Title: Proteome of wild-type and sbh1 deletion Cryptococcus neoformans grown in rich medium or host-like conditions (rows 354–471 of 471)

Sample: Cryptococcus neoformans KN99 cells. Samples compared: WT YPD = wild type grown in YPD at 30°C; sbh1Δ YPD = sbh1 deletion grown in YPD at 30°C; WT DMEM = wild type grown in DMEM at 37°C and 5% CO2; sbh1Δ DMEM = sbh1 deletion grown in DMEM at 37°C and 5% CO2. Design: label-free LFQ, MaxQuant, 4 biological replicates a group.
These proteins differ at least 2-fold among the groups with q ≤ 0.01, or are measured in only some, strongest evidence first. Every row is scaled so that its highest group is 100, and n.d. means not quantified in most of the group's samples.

gene_name	description	WT YPD	sbh1Δ YPD	WT DMEM	sbh1Δ DMEM
CNAG_03974	NmrA-like domain-containing protein	44	43	76	100
CNAG_03789	Ribosome assembly factor mrt4	100	70	44	37
CNAG_02072	Uncharacterized protein	40	39	76	100
CNAG_05700	Endoplasmic reticulum protein	79	100	39	34
YPK1	Serine/threonine-protein kinase YPK1	83	100	43	49
CNAG_05309	Uncharacterized protein	43	34	83	100
CNAG_06287	Glutathione peroxidase	40	44	98	100
CNAG_00237	3-isopropylmalate dehydratase	100	94	62	45
CNAG_00656	Large subunit ribosomal protein L7e	100	93	62	44
CNAG_06881	Ribosome maturation protein SDO1	42	50	100	86
CNAG_07635	Kinetochore protein NDC80	100	37	n.d.	n.d.
CNAG_05068	GTP-binding protein ypt1	35	50	87	100
CNAG_00182	Vacuolar protein sorting-associated protein 29	45	39	97	100
CNAG_06605	Small ribosomal subunit protein uS5	90	100	47	43
CNAG_04037	DUF2423 domain-containing protein	100	39	n.d.	n.d.
CNAG_02330	Large subunit ribosomal protein L21e	100	88	57	34
CNAG_05109	CBS and PB1 domain-containing protein, variant	77	100	46	56
CNAG_04687	stearoyl-CoA 9-desaturase	38	39	100	89
CNAG_05852	Heme oxygenase 2	41	41	64	100
CNAG_00535	Large subunit ribosomal protein L16	100	95	64	40
CNAG_05463	Uncharacterized protein	47	44	100	97
CNAG_03032	Dynactin 2, variant	100	89	n.d.	35
CNAG_05348	Cell division control protein 42	87	100	35	n.d.
CNAG_04485	Long-chain acyl-CoA synthetase	36	47	100	71
CNAG_01577	Glutamate dehydrogenase	100	93	55	42
CNAG_03864	ADF-H domain-containing protein	52	43	88	100
CNAG_01400	Phospho-2-dehydro-3-deoxyheptonate aldolase	100	96	46	43
CNAG_04064	CHCH domain-containing protein	35	43	56	100
CNAG_04709	Large ribosomal subunit protein uL23m	100	94	63	44
CNAG_06566	Sugar phosphate phosphatase	55	41	100	94
BNA5	Kynureninase	100	96	55	42
CNAG_03602	U3 small nucleolar RNA-associated protein 5	100	99	40	45
CNAG_01845	protein kinase C	41	39	67	100
CNAG_05111	Uncharacterized protein	100	68	42	40
CNAG_05120	Nicotinate phosphoribosyltransferase	36	37	100	55
CNAG_04207	Protein CASP	45	38	72	100
CNAG_07559	Glucose-6-phosphate 1-epimerase	37	42	85	100
CNAG_05256	Catalase	54	41	85	100
CNAG_03824	Solute carrier family 25 (Mitochondrial phosphate transporter), member 3	45	40	100	81
CNAG_05800	Large subunit ribosomal protein L33-b	80	100	43	44
CNAG_01150	Omega-6 fatty acid desaturase (Delta-12 desaturase)	100	86	40	42
CNAG_04460	RNA polymerase II transcription factor	38	40	97	100
CNAG_04448	Ribosomal protein L19	100	82	45	39
CNAG_03319	Phospholipid binding protein	61	42	88	100
CNAG_03636	DNA-directed RNA polymerases I and III subunit RPAC2	94	100	53	42
CNAG_01990	Small subunit ribosomal protein S5	100	87	76	46
CNAG_04499	Clathrin light chain	39	53	93	100
CNAG_03315	GTP-binding protein rhoA	41	58	74	100
CNAG_06778	Serine-threonine kinase receptor-associated protein	52	100	40	65
CNAG_01309	ADP-ribosylation factor-like protein 1	47	40	100	90
CNAG_04439	Vacuolar proton pump subunit B	46	56	62	100
CNAG_01089	Mitochondrial zinc maintenance protein 1, mitochondrial	100	44	77	80
CNAG_01106	V-type proton ATPase subunit a	40	44	72	100
CNAG_02843	RRM domain-containing protein	56	48	100	81
CNAG_04010	GTP cyclohydrolase 1	100	91	48	48
CNAG_05269	Proteasome subunit alpha type	41	40	100	80
CNAG_05978	glutamate--tRNA ligase	79	100	52	50
LSM4	LSM complex subunit LSM4	45	52	100	93
CNAG_00718	Chromatin assembly factor 1 subunit B	100	81	48	42
CNAG_01628	Small subunit ribosomal protein S20	100	90	57	48
CNAG_01110	Tubulin-specific chaperone A	46	61	83	100
CNAG_00354	Vacuolar protein 8	49	47	78	100
CNAG_04770	Nucleolar essential protein 1	100	98	42	42
CNAG_01641	DNA polymerase phi subunit	100	83	45	45
ADE2	Phosphoribosylaminoimidazole carboxylase	92	100	60	50
CNAG_05664	Branched-chain-amino-acid transaminase	83	100	43	60
CNAG_04304	T-complex protein 1 subunit zeta	100	97	46	47
CNAG_03699	RNA helicase	43	52	61	100
MET3	Sulfate adenylyltransferase	100	84	70	45
CNAG_05060	Protein SYM1	45	89	100	82
CNAG_06112	Ammonium-dependent carbamoyl phosphate synthetase	100	92	62	48
CNAG_05023	Maltose O-acetyltransferase	44	43	88	100
CNAG_05360	ATP-dependent RNA helicase	92	100	46	51
NAT10	RNA cytidine acetyltransferase	100	91	49	60
CNAG_03780	Small subunit ribosomal protein S16	96	100	80	46
CNAG_00117	Delta(14)-sterol reductase ERG24	n.d.	39	n.d.	100
CNAG_01174	Uncharacterized protein	35	31	100	n.d.
CNAG_03679	acylphosphatase	96	45	100	89
CNAG_06238	Glutathione S-transferase	29	n.d.	100	97
CNAG_01158	Branchpoint-bridging protein	92	100	52	46
CNAG_03487	DNAJ domain-containing protein	46	100	n.d.	n.d.
CNAG_07352	MICOS complex subunit	49	64	98	100
CNAG_00785	ATP-dependent RNA helicase eIF4A	95	100	63	47
CNAG_06123	leucine--tRNA ligase	100	94	66	48
CNAG_01752	Solute carrier family 25 (Mitochondrial 2-oxodicarboxylate transporter), member 21	89	100	49	47
CNAG_02982	U3 small nucleolar RNA-associated protein 13	100	94	50	50
CNAG_06102	ADP/ATP translocase	30	n.d.	78	100
CNAG_01601	triacylglycerol lipase	n.d.	n.d.	100	30
CNAG_06968	Uncharacterized protein	n.d.	n.d.	42	100
CNAG_06027	Aryl-alcohol dehydrogenase	n.d.	n.d.	60	100
CNAG_04334	Translational machinery component	100	88	59	n.d.
CNAG_05007	Translation initiation factor eIF2B subunit beta	62	100	n.d.	n.d.
CNAG_03187	Protoporphyrinogen oxidase	n.d.	n.d.	100	63
CNAG_02001	Inositol-polyphosphate 5-phosphatase	n.d.	85	100	54
CNAG_06274	Uncharacterized protein	67	100	n.d.	n.d.
CNAG_00790	PAP2 domain-containing protein	n.d.	n.d.	100	61
CNAG_03408	Uncharacterized protein	64	n.d.	100	80
CNAG_06750	Endoplasmic reticulum junction formation protein lunapark	n.d.	n.d.	68	100
CMT2	Copper metallothionein 2	n.d.	n.d.	72	100
CNAG_04631	Ribitol kinase	n.d.	n.d.	68	100
CNAG_02550	Uncharacterized protein	n.d.	n.d.	81	100
CNAG_04914	Small nuclear ribonucleoprotein G	100	71	n.d.	n.d.
CNAG_06819	Chromatin-remodeling ATPase INO80	n.d.	n.d.	71	100
CNAG_06866	Uncharacterized protein	n.d.	n.d.	73	100
CNAG_04027	Uncharacterized protein	n.d.	n.d.	100	74
CNAG_02829	Protein arginine N-methyltransferase	100	90	n.d.	n.d.
CNAG_01743	Uncharacterized protein	n.d.	n.d.	100	94
CNAG_02455	Choline transporter	84	100	n.d.	n.d.
CNAG_04585	Uncharacterized protein	n.d.	n.d.	100	88
CNAG_00562	BTB domain-containing protein	88	100	n.d.	n.d.
CNAG_04050	Small nuclear ribonucleoprotein Sm D3	100	90	n.d.	n.d.
DMT5	DNA (cytosine-5-)-methyltransferase DMT5	100	92	n.d.	n.d.
CNAG_06785	Kynurenine 3-monooxygenase	n.d.	n.d.	100	93
CNAG_04899	Cytoplasmic protein	n.d.	n.d.	100	96
CNAG_02118	Uncharacterized protein	n.d.	n.d.	100	99
CNAG_06351	Protein transport protein Sec61 subunit beta	100	n.d.	n.d.	n.d.
CNAG_04753	Gluconolactonase	n.d.	n.d.	100	n.d.
CNAG_07943	Store-operated calcium entry-associated regulatory factor	n.d.	n.d.	n.d.	100